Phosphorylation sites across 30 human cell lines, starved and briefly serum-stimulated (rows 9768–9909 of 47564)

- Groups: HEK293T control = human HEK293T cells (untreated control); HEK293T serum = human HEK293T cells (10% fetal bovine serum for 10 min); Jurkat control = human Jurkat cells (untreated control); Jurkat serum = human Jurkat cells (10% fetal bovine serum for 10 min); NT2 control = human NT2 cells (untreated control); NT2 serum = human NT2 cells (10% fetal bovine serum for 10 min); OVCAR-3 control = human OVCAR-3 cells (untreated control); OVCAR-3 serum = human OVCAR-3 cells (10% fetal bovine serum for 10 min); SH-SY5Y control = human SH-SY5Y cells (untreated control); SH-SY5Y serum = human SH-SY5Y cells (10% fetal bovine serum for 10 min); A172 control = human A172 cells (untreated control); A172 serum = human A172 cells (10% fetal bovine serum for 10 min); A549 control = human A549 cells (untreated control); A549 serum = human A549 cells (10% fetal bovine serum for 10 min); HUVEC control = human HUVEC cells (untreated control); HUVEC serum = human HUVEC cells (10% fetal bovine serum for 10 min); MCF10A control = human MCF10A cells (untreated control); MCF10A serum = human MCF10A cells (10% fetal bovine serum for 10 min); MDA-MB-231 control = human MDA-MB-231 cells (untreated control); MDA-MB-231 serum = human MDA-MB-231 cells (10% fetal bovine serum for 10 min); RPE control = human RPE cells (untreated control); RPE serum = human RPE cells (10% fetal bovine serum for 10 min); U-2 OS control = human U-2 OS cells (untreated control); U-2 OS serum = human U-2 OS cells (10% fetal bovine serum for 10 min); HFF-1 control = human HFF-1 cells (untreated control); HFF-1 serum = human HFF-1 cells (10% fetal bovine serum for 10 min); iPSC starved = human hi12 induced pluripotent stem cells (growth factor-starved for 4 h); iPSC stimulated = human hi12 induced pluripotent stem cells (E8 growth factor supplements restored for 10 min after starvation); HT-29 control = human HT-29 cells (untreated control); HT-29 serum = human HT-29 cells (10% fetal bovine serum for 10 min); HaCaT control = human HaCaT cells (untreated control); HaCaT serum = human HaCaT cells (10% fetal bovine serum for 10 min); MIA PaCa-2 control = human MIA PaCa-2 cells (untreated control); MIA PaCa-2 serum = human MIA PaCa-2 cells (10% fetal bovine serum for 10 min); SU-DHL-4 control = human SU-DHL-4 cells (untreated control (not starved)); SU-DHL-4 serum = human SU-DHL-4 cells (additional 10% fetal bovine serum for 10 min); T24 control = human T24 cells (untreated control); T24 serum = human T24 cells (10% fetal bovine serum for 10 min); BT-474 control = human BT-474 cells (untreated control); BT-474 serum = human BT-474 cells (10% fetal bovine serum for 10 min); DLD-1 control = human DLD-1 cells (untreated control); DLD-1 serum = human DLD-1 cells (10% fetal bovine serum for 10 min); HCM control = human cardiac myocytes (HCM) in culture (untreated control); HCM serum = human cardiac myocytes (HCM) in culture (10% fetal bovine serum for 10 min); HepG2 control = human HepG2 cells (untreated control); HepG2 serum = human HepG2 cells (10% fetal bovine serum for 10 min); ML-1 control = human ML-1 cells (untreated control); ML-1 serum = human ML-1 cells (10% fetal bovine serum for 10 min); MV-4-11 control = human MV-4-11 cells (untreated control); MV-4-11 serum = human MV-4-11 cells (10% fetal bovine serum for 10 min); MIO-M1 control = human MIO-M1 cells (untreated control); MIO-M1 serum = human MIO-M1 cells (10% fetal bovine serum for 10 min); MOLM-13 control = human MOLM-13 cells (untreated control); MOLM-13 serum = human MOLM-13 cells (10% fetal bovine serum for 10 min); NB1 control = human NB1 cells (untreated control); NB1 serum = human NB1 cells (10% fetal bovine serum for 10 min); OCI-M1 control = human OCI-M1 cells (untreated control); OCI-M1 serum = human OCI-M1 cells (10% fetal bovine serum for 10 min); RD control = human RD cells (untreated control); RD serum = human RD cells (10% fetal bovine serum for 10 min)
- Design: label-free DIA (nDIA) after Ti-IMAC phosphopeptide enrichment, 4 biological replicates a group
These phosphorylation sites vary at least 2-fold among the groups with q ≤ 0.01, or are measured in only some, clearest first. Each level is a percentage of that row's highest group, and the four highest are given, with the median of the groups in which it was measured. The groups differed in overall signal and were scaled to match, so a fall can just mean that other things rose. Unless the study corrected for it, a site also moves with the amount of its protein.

symbol	site	accession	protein name	levels
NPM1	S125	P06748	Nucleophosmin	OVCAR-3 serum (100), MCF10A control (88), U-2 OS serum (76), Jurkat serum (56), median of 58 (10)
OTUD7B	S100	Q6GQQ9	OTU domain-containing protein 7B	ML-1 control (100), HCM control (71), ML-1 serum (65), HCM serum (61), median of 54 (21)
INCENP	T507	Q9NQS7	Inner centromere protein	BT-474 control (100), BT-474 serum (87), iPSC starved (51), iPSC stimulated (48), median of 42 (11)
OSTF1	S187	Q92882	Osteoclast-stimulating factor 1	MIO-M1 control (100), MIO-M1 serum (82), HCM control (76), MV-4-11 control (73), median of 42 (16)
FILIP1	S979	Q7Z7B0	Filamin-A-interacting protein 1	RD control (100), RD serum (96), NT2 control (31), NT2 serum (26), median of 20 (12)
NFATC3	S98	Q12968	Nuclear factor of activated T-cells, cytoplasmic 3	Jurkat serum (100), Jurkat control (96), MV-4-11 serum (63), OCI-M1 serum (57), median of 52 (15)
PDZRN3	S774	Q9UPQ7	E3 ubiquitin-protein ligase PDZRN3	HFF-1 control (100), HFF-1 serum (91), HCM control (57), HCM serum (57), median of 26 (11)
EDC4	S708	Q6P2E9	Enhancer of mRNA-decapping protein 4	HCM serum (100), HaCaT serum (80), MCF10A serum (77), HCM control (72), median of 54 (12)
PRR5L	S28	Q6MZQ0	Proline-rich protein 5-like	RPE serum (100), RPE control (87), MIO-M1 serum (58), ML-1 serum (40), median of 38 (9)
ZZEF1	S1537	O43149	Zinc finger ZZ-type and EF-hand domain-containing protein 1	HCM serum (100), MCF10A serum (78), HFF-1 serum (65), MIO-M1 serum (51), median of 54 (10)
BANF1	S22	O75531	Barrier-to-autointegration factor	SU-DHL-4 serum (100), OVCAR-3 serum (94), SU-DHL-4 control (71), Jurkat serum (56), median of 44 (9)
NUP214	S792	P35658	Nuclear pore complex protein Nup214	SU-DHL-4 control (100), SU-DHL-4 serum (90), HepG2 serum (85), MOLM-13 serum (78), median of 46 (20)
SH3D19	S275	Q5HYK7	SH3 domain-containing protein 19	HCM serum (100), HCM control (74), HUVEC serum (49), HFF-1 serum (48), median of 48 (7)
UBA6	S951	A0AVT1	Ubiquitin-like modifier-activating enzyme 6	MCF10A control (100), MCF10A serum (87), ML-1 control (32), MDA-MB-231 serum (27), median of 60 (6)
ZNF575	S49	Q86XF7	Zinc finger protein 575	Jurkat control (100), Jurkat serum (89), MIO-M1 control (88), MIO-M1 serum (76), median of 32 (16)
NOP2	S812	P46087	28S rRNA (cytosine(4447)-C(5))-methyltransferase	Jurkat control (100), Jurkat serum (84), OCI-M1 control (51), MIA PaCa-2 control (46), median of 26 (23)
VCL	T1058	P18206	Vinculin	HFF-1 control (100), MIO-M1 control (99), HFF-1 serum (96), MIO-M1 serum (94), median of 30 (24)
RAB12	S21	Q6IQ22	Ras-related protein Rab-12	HCM control (100), HFF-1 control (94), HCM serum (82), HUVEC control (78), median of 60 (19)
HLA-A	S359	P04439	HLA class I histocompatibility antigen, A alpha chain	HCM control (100), A172 control (73), HCM serum (73), HUVEC control (62), median of 30 (22)
HNRNPM	S633	P52272	Heterogeneous nuclear ribonucleoprotein M	MV-4-11 control (100), MV-4-11 serum (100), SU-DHL-4 control (80), SU-DHL-4 serum (66), median of 60 (15)
ZMYM3	S464	Q14202	Zinc finger MYM-type protein 3	MIA PaCa-2 serum (100), MIA PaCa-2 control (79), NT2 control (74), HepG2 serum (73), median of 60 (34)
ARHGEF5	S11	Q12774	Rho guanine nucleotide exchange factor 5	MCF10A control (100), MCF10A serum (96), HT-29 control (85), HT-29 serum (81), median of 36 (15)
SLC20A2	S422	Q08357	Sodium-dependent phosphate transporter 2	MCF10A serum (100), RD serum (64), OVCAR-3 serum (62), HCM serum (60), median of 56 (13)
NEK9	S793	Q8TD19	Serine/threonine-protein kinase Nek9	HCM serum (100), MV-4-11 serum (93), MV-4-11 control (84), RPE serum (66), median of 36 (34)
USP1	S313	O94782	Ubiquitin carboxyl-terminal hydrolase 1	HEK293T control (100), T24 control (68), NT2 control (61), Jurkat control (45), median of 36 (4)
ARHGEF17	Y1335	Q96PE2	Rho guanine nucleotide exchange factor 17	HFF-1 control (100), MIA PaCa-2 serum (62), MCF10A serum (50), OVCAR-3 serum (48), median of 54 (10)
CLCN2	S712	P51788	Chloride channel protein 2	BT-474 serum (100), HaCaT control (78), BT-474 control (77), OVCAR-3 control (69), median of 44 (13)
TC2N	S156	Q8N9U0	Tandem C2 domains nuclear protein	BT-474 control (100), BT-474 serum (97), HT-29 serum (43), HT-29 control (40), median of 18 (10)
ATXN1L	S62	P0C7T5	Ataxin-1-like	U-2 OS serum (100), MIA PaCa-2 serum (48), MCF10A serum (39), U-2 OS control (36), median of 58 (10)
ASS1	T174	P00966	Argininosuccinate synthase	NB1 control (100), NB1 serum (98), HaCaT serum (29), HaCaT control (27), median of 20 (2)
DCP1B	S275	Q8IZD4	mRNA-decapping enzyme 1B	NT2 control (100), NT2 serum (64), MIA PaCa-2 serum (48), HEK293T control (35), median of 60 (15)
EMC2	T121	Q15006	ER membrane protein complex subunit 2	HCM serum (100), HCM control (94), MIO-M1 control (70), MIO-M1 serum (67), median of 42 (14)
CEP131	S47	Q9UPN4	Centrosomal protein of 131 kDa	MIO-M1 serum (100), ML-1 serum (82), HCM serum (81), T24 serum (69), median of 60 (21)
XRN2	S678	Q9H0D6	5'-3' exoribonuclease 2	ML-1 serum (100), ML-1 control (99), MCF10A control (91), MCF10A serum (72), median of 60 (14)
FAM83H	S1068	Q6ZRV2	Protein FAM83H	HaCaT control (100), HaCaT serum (98), MCF10A control (34), MCF10A serum (24), median of 46 (7)
KIDINS220	S882	Q9ULH0	Kinase D-interacting substrate of 220 kDa	ML-1 control (100), ML-1 serum (94), OVCAR-3 serum (91), OVCAR-3 control (78), median of 54 (17)
SLX4	T1676	Q8IY92	Structure-specific endonuclease subunit SLX4	SU-DHL-4 control (100), SU-DHL-4 serum (98), MV-4-11 serum (72), MV-4-11 control (66), median of 36 (24)
LTV1	S244	Q96GA3	Protein LTV1 homolog	MIO-M1 control (100), MIO-M1 serum (95), SH-SY5Y control (61), SH-SY5Y serum (61), median of 42 (13)
PRDM2	S912	Q13029	PR domain zinc finger protein 2	OCI-M1 control (100), OCI-M1 serum (96), RD serum (84), SU-DHL-4 serum (84), median of 36 (29)
SEMA4D	S788	Q92854	Semaphorin-4D	MV-4-11 control (100), Jurkat control (91), MV-4-11 serum (89), MOLM-13 serum (85), median of 50 (9)
SYBU	S214	Q9NX95	Syntabulin	A172 serum (100), HT-29 serum (79), HT-29 control (75), A172 control (71), median of 32 (36)
FNBP1L	S501	Q5T0N5	Formin-binding protein 1-like	SH-SY5Y serum (100), NT2 serum (84), iPSC stimulated (74), SH-SY5Y control (62), median of 54 (19)
CTDP1	S674	Q9Y5B0	RNA polymerase II subunit A C-terminal domain phosphatase	Jurkat control (100), Jurkat serum (95), MV-4-11 serum (85), MV-4-11 control (82), median of 54 (16)
DNAJC2	S49	Q99543	DnaJ homolog subfamily C member 2	Jurkat control (100), MIA PaCa-2 serum (79), MIA PaCa-2 control (73), OVCAR-3 serum (70), median of 60 (10)
BCAS3	S900	Q9H6U6	BCAS3 microtubule associated cell migration factor	MIA PaCa-2 serum (100), HFF-1 serum (96), HUVEC control (95), U-2 OS serum (93), median of 54 (21)
PEAK1	Y531	Q9H792	Inactive tyrosine-protein kinase PEAK1	HFF-1 control (100), HFF-1 serum (77), OVCAR-3 serum (47), HUVEC control (42), median of 28 (8)
PRR11	T326	Q96HE9	Proline-rich protein 11	BT-474 serum (100), BT-474 control (98), RD serum (25), RD control (22), median of 42 (4)
AHNAK	T553	Q09666	Neuroblast differentiation-associated protein AHNAK	MIO-M1 serum (100), MIO-M1 control (89), HFF-1 control (66), HCM control (55), median of 34 (4)
DENND2B	S525	P78524	DENN domain-containing protein 2B	A172 control (100), A172 serum (87), RD control (57), RD serum (46), median of 18 (9)
NASP	S421	P49321	Nuclear autoantigenic sperm protein	NT2 control (100), T24 control (52), T24 serum (51), SH-SY5Y control (41), median of 56 (11)
SLC38A1	S52	Q9H2H9	Sodium-coupled neutral amino acid symporter 1	MCF10A control (100), MCF10A serum (60), HaCaT serum (48), SU-DHL-4 control (42), median of 58 (17)
PCM1	S869	Q15154	Pericentriolar material 1 protein	MV-4-11 serum (100), MOLM-13 control (100), MV-4-11 control (97), Jurkat serum (93), median of 32 (13)
NPM1	S10	P06748	Nucleophosmin	MIA PaCa-2 control (100), OCI-M1 serum (79), OCI-M1 control (74), MIA PaCa-2 serum (70), median of 60 (22)
AHNAK	S41	Q09666	Neuroblast differentiation-associated protein AHNAK	HFF-1 serum (100), T24 serum (70), MDA-MB-231 control (66), A172 serum (61), median of 58 (20)
DEF6	T595	Q9H4E7	Differentially expressed in FDCP 6 homolog	Jurkat serum (100), Jurkat control (86), SU-DHL-4 control (30), SU-DHL-4 serum (27), median of 24 (3)
ARID3B	S560	Q8IVW6	AT-rich interactive domain-containing protein 3B	iPSC starved (100), NT2 control (74), NT2 serum (59), iPSC stimulated (47), median of 12 (1)
SSRP1	S349	Q08945	FACT complex subunit SSRP1	HEK293T control (100), DLD-1 control (94), HepG2 serum (77), HT-29 control (72), median of 28 (40)
ZNF777	S157	Q9ULD5	Zinc finger protein 777	BT-474 serum (100), BT-474 control (71), iPSC stimulated (52), MIA PaCa-2 serum (49), median of 58 (10)
RPL11	T47	P62913	Large ribosomal subunit protein uL5	MOLM-13 serum (100), MOLM-13 control (89), HepG2 serum (45), NT2 control (44), median of 44 (14)
RAB23	S187	Q9ULC3	Ras-related protein Rab-23	MIO-M1 serum (100), HFF-1 serum (67), HFF-1 control (65), MIO-M1 control (50), median of 34 (6)
FNBP1L	S488	Q5T0N5	Formin-binding protein 1-like	HUVEC serum (100), HUVEC control (98), NB1 serum (72), MCF10A control (69), median of 54 (36)
PRKD2	S375	Q9BZL6	Serine/threonine-protein kinase D2	HFF-1 serum (100), MV-4-11 serum (100), MV-4-11 control (76), Jurkat control (73), median of 46 (27)
FRYL	S844	O94915	Protein furry homolog-like	U-2 OS control (100), U-2 OS serum (98), Jurkat control (87), MDA-MB-231 serum (86), median of 60 (45)
RNF10	S128	Q8N5U6	E3 ubiquitin-protein ligase RNF10	HEK293T control (100), HEK293T serum (90), MDA-MB-231 control (89), MDA-MB-231 serum (66), median of 58 (12)
NRBP1	T433	Q9UHY1	Nuclear receptor-binding protein	SU-DHL-4 control (100), SU-DHL-4 serum (90), HT-29 serum (85), MIA PaCa-2 serum (81), median of 60 (24)
PLEC	S1047	Q15149	Plectin	HFF-1 control (100), HFF-1 serum (91), MCF10A control (77), HCM serum (70), median of 60 (15)
EPHB4	S911	P54760	Ephrin type-B receptor 4	HepG2 control (100), HepG2 serum (99), MCF10A control (91), MCF10A serum (87), median of 48 (21)
TASOR	S1651	Q9UK61	Protein TASOR	MDA-MB-231 control (100), MDA-MB-231 serum (93), HEK293T control (66), HEK293T serum (62), median of 50 (10)
RUNX1	T14	Q01196	Runt-related transcription factor 1	Jurkat control (100), Jurkat serum (91), MV-4-11 serum (57), MV-4-11 control (56), median of 50 (14)
SSBP3	T360	Q9BWW4	Single-stranded DNA-binding protein 3	HFF-1 serum (100), ML-1 serum (88), OCI-M1 serum (85), HaCaT serum (75), median of 60 (27)
CCDC88A	S1717	Q3V6T2	Girdin	MIO-M1 control (100), A172 serum (96), HFF-1 control (92), HCM control (87), median of 48 (37)
RPL12	S101	P30050	Large ribosomal subunit protein uL11	MOLM-13 serum (100), MOLM-13 control (81), OCI-M1 serum (62), DLD-1 control (61), median of 54 (11)
SETD2	S754	Q9BYW2	Histone-lysine N-methyltransferase SETD2	Jurkat serum (100), Jurkat control (96), SH-SY5Y serum (69), U-2 OS serum (62), median of 56 (33)
ATXN7	S840	O15265	Ataxin-7	SU-DHL-4 control (100), SU-DHL-4 serum (76), T24 control (44), Jurkat control (43), median of 48 (9)
LZTS1	S209	Q9Y250	Leucine zipper putative tumor suppressor 1	RD control (100), RD serum (73), NB1 control (68), MIO-M1 control (56), median of 24 (23)
PEAK1	Y635	Q9H792	Inactive tyrosine-protein kinase PEAK1	HFF-1 control (100), HFF-1 serum (80), HUVEC control (40), RPE control (34), median of 38 (14)
HEBP2	S181	Q9Y5Z4	Heme-binding protein 2	HEK293T control (100), HaCaT serum (95), HEK293T serum (94), HaCaT control (88), median of 60 (44)
TLNRD1	S15	Q9H1K6	Talin rod domain-containing protein 1	U-2 OS serum (100), NB1 serum (64), HT-29 serum (57), MIA PaCa-2 serum (54), median of 24 (20)
LUZP1	S905	Q86V48	Leucine zipper protein 1	HCM serum (100), MIO-M1 serum (96), MIO-M1 control (77), HCM control (77), median of 60 (24)
TAGLN	S186	Q01995	Transgelin	HCM control (100), HCM serum (79), HFF-1 control (71), HFF-1 serum (43), median of 20 (11)
EFCAB7	S212	A8K855	EF-hand calcium-binding domain-containing protein 7	HFF-1 control (100), RPE control (77), A172 control (60), SH-SY5Y serum (57), median of 58 (16)
ZYX	S267	Q15942	Zyxin	HUVEC control (100), HUVEC serum (89), HFF-1 control (88), HCM control (86), median of 60 (21)
CHERP	S857	Q8IWX8	Calcium homeostasis endoplasmic reticulum protein	Jurkat control (100), OCI-M1 control (95), SU-DHL-4 control (90), Jurkat serum (84), median of 42 (42)
USP20	T377	Q9Y2K6	Ubiquitin carboxyl-terminal hydrolase 20	Jurkat serum (100), Jurkat control (87), OVCAR-3 control (73), OVCAR-3 serum (70), median of 52 (15)
EPB41L1	S60	Q9H4G0	Band 4.1-like protein 1	HaCaT serum (100), HaCaT control (81), HT-29 control (19), MCF10A serum (18), median of 18 (6)
NUP153	T102	P49790	Nuclear pore complex protein Nup153	MOLM-13 control (100), MOLM-13 serum (89), OCI-M1 serum (83), OCI-M1 control (83), median of 52 (8)
ZNF174	S174	Q15697	Zinc finger protein 174	NT2 control (100), SH-SY5Y control (86), HEK293T control (80), NT2 serum (75), median of 46 (18)
SLC16A3	S464	O15427	Monocarboxylate transporter 4	MCF10A serum (100), MCF10A control (100), ML-1 serum (64), RPE serum (53), median of 38 (13)
CAMSAP2	S1319	Q08AD1	Calmodulin-regulated spectrin-associated protein 2	NB1 serum (100), NB1 control (81), A172 serum (58), A172 control (46), median of 52 (19)
ILRUN	S215	Q9H6K1	Protein ILRUN	iPSC starved (100), iPSC stimulated (94), HEK293T control (78), HaCaT control (77), median of 60 (40)
NUP214	T533	P35658	Nuclear pore complex protein Nup214	NB1 serum (100), BT-474 serum (99), NB1 control (88), U-2 OS serum (66), median of 44 (11)
KIDINS220	S1555	Q9ULH0	Kinase D-interacting substrate of 220 kDa	SH-SY5Y control (100), NT2 control (66), NB1 control (63), HaCaT control (61), median of 60 (12)
CRACD	T971	Q6ZU35	Capping protein-inhibiting regulator of actin dynamics	NB1 serum (100), NB1 control (76), SH-SY5Y serum (69), SH-SY5Y control (57), median of 36 (5)
RETREG3	T10	Q86VR2	Reticulophagy regulator 3	HCM serum (100), HFF-1 serum (85), NB1 serum (84), ML-1 serum (78), median of 58 (22)
DMXL2	S944	Q8TDJ6	DmX-like protein 2	MV-4-11 control (100), MV-4-11 serum (88), MIO-M1 serum (56), A549 control (55), median of 36 (20)
SPRED2	S168	Q7Z698	Sprouty-related, EVH1 domain-containing protein 2	SU-DHL-4 serum (100), SU-DHL-4 control (99), HT-29 serum (53), NB1 serum (31), median of 44 (11)
SCRIB	S875	Q14160	Protein scribble homolog	ML-1 serum (100), MIO-M1 serum (87), HCM serum (80), ML-1 control (75), median of 58 (17)
ARPC1B	S336	O15143	Actin-related protein 2/3 complex subunit 1B	MOLM-13 serum (100), MOLM-13 control (88), DLD-1 control (63), DLD-1 serum (51), median of 58 (14)
TTK	S821	P33981	Dual specificity protein kinase TTK	iPSC stimulated (100), iPSC starved (93), MDA-MB-231 control (75), OCI-M1 control (71), median of 60 (26)
TOP2B	S1476	Q02880	DNA topoisomerase 2-beta	HFF-1 serum (100), MOLM-13 control (85), MV-4-11 serum (80), MOLM-13 serum (75), median of 44 (9)
TNPO1	S32	Q92973	Transportin-1	SH-SY5Y control (100), SU-DHL-4 control (54), SU-DHL-4 serum (49), HEK293T control (37), median of 26 (14)
REV3L	S1967	O60673	DNA polymerase zeta catalytic subunit	HFF-1 control (100), HFF-1 serum (85), OVCAR-3 control (53), OVCAR-3 serum (46), median of 58 (15)
TP53BP1	S63	Q12888	TP53-binding protein 1	ML-1 serum (100), ML-1 control (97), RPE serum (91), RPE control (87), median of 54 (15)
L1RE1	T203	Q9UN81	LINE-1 retrotransposable element ORF1 protein	DLD-1 serum (100), iPSC starved (98), DLD-1 control (97), iPSC stimulated (96), median of 34 (8)
KIRREL1	S737	Q96J84	Kin of IRRE-like protein 1	HFF-1 serum (100), HFF-1 control (70), RPE serum (66), RPE control (44), median of 40 (10)
RAD51AP1	S318	Q96B01	RAD51-associated protein 1	NT2 control (100), NT2 serum (86), OCI-M1 serum (52), OCI-M1 control (50), median of 42 (15)
MAP2	S1353	P11137	Microtubule-associated protein 2	RD serum (100), NB1 serum (87), NB1 control (81), SH-SY5Y serum (74), median of 28 (12)
CDK17	S92	Q00537	Cyclin-dependent kinase 17	HUVEC control (100), HUVEC serum (84), T24 control (32), NT2 control (28), median of 56 (7)
CEP170	S1145	Q5SW79	Centrosomal protein of 170 kDa	HCM control (100), HEK293T control (99), HCM serum (75), HEK293T serum (62), median of 40 (14)
MAP4K2	S328	Q12851	Mitogen-activated protein kinase kinase kinase kinase 2	HUVEC serum (100), HUVEC control (92), HFF-1 serum (69), HCM serum (51), median of 52 (17)
FAM83B	S845	Q5T0W9	Protein FAM83B	HaCaT control (100), MCF10A control (79), HaCaT serum (51), DLD-1 control (36), median of 14 (20)
CHD4	T703	Q14839	Chromodomain-helicase-DNA-binding protein 4	MV-4-11 serum (100), SU-DHL-4 control (82), MOLM-13 control (77), MOLM-13 serum (76), median of 58 (28)
MYRIP	S280	Q8NFW9	Rab effector MyRIP	NB1 serum (100), NB1 control (98), HUVEC control (24), BT-474 serum (22), median of 12 (9)
LUC7L3	S148	O95232	Luc7-like protein 3	RD serum (100), U-2 OS serum (77), MCF10A serum (76), RD control (70), median of 52 (12)
ZNF280C	S105	Q8ND82	Zinc finger protein 280C	SH-SY5Y serum (100), OCI-M1 control (90), HEK293T control (77), DLD-1 control (64), median of 48 (14)
CHD4	T1653	Q14839	Chromodomain-helicase-DNA-binding protein 4	SU-DHL-4 serum (100), SU-DHL-4 control (87), MOLM-13 serum (83), OCI-M1 control (83), median of 56 (38)
HIVEP2	S314	P31629	Transcription factor HIVEP2	HCM control (100), NB1 serum (59), HFF-1 control (58), RD control (52), median of 50 (9)
PRMT1	S307	Q99873	Protein arginine N-methyltransferase 1	MOLM-13 serum (100), DLD-1 control (91), DLD-1 serum (83), OCI-M1 control (81), median of 54 (16)
MAST2	S1429	Q6P0Q8	Microtubule-associated serine/threonine-protein kinase 2	HCM serum (100), HFF-1 serum (96), HFF-1 control (92), HCM control (91), median of 56 (23)
PPFIBP1	S40	Q86W92	Liprin-beta-1	MIO-M1 serum (100), OVCAR-3 serum (73), HCM serum (70), HCM control (64), median of 28 (16)
KLC3	S502	Q6P597	Kinesin light chain 3	MCF10A control (100), MCF10A serum (76), U-2 OS control (57), BT-474 serum (50), median of 18 (26)
ATR	S435	Q13535	Serine/threonine-protein kinase ATR	OVCAR-3 serum (100), DLD-1 serum (89), HaCaT serum (75), MIA PaCa-2 serum (65), median of 58 (29)
ULK1	S556	O75385	Serine/threonine-protein kinase ULK1	A172 serum (100), A172 control (79), MIO-M1 serum (75), NB1 serum (59), median of 42 (23)
NHSL3	S327	Q9P206	NHS-like protein 3	HT-29 control (100), HT-29 serum (81), MCF10A control (59), T24 control (23), median of 42 (5)
WNK2	S1150	Q9Y3S1	Serine/threonine-protein kinase WNK2	NT2 serum (100), HepG2 control (92), NT2 control (84), HepG2 serum (82), median of 26 (43)
SMNDC1	S201	O75940	Survival of motor neuron-related-splicing factor 30	OCI-M1 control (100), HEK293T serum (96), OCI-M1 serum (95), HEK293T control (87), median of 58 (38)
FNDC3A	S213	Q9Y2H6	Fibronectin type-III domain-containing protein 3A	RD control (100), RD serum (80), HCM control (56), HepG2 serum (55), median of 60 (12)
CLMN	S921	Q96JQ2	Calmin	MCF10A serum (100), MCF10A control (62), OVCAR-3 serum (34), BT-474 serum (32), median of 20 (10)
ADD2	S11	P35612	Beta-adducin	A172 serum (100), NB1 serum (93), iPSC stimulated (85), MV-4-11 serum (67), median of 38 (21)
KIF26A	S1209	Q9ULI4	Kinesin-like protein KIF26A	NB1 control (100), NB1 serum (87), SH-SY5Y control (38), SH-SY5Y serum (32), median of 18 (<1)
SLC12A7	S50	Q9Y666	Solute carrier family 12 member 7	U-2 OS serum (100), U-2 OS control (65), RD serum (10), MIA PaCa-2 control (10), median of 40 (3)
PER1	S815	O15534	Period circadian protein homolog 1	MIO-M1 serum (100), MIO-M1 control (95), HUVEC control (91), HUVEC serum (89), median of 56 (30)
CCDC74A	S38	Q96AQ1	Coiled-coil domain-containing protein 74A	A172 control (100), ML-1 control (94), A172 serum (82), ML-1 serum (77), median of 32 (25)
AKAP17A	S537	Q02040	A-kinase anchor protein 17A	SU-DHL-4 control (100), SU-DHL-4 serum (93), MIA PaCa-2 control (74), Jurkat control (71), median of 60 (4)
PDLIM5	S111	Q96HC4	PDZ and LIM domain protein 5	HCM control (100), T24 control (67), HUVEC serum (67), HUVEC control (67), median of 56 (14)
SDCBP	S74	O00560	Syntenin-1	HT-29 control (100), HT-29 serum (73), HCM serum (25), HCM control (24), median of 30 (1)
PPP1R10	S247	Q96QC0	Serine/threonine-protein phosphatase 1 regulatory subunit 10	MIO-M1 serum (100), SH-SY5Y control (73), SH-SY5Y serum (72), RPE serum (66), median of 42 (7)
NES	S296	P48681	Nestin	RD control (100), RD serum (99), ML-1 serum (22), ML-1 control (20), median of 26 (9)
NR4A2	S359	P43354	Nuclear receptor subfamily 4 group A member 2	MCF10A control (100), A549 control (92), A549 serum (81), MCF10A serum (68), median of 30 (14)
PRR14	S277	Q9BWN1	Proline-rich protein 14	BT-474 serum (100), BT-474 control (89), A172 control (78), HFF-1 serum (76), median of 58 (28)
HSP90AB1	S497	P08238	Heat shock protein HSP 90-beta	Jurkat control (100), Jurkat serum (65), MV-4-11 control (21), MV-4-11 serum (19), median of 10 (13)
SRRM1	S391	Q8IYB3	Serine/arginine repetitive matrix protein 1	RPE control (100), HEK293T serum (72), HEK293T control (71), A172 control (61), median of 60 (11)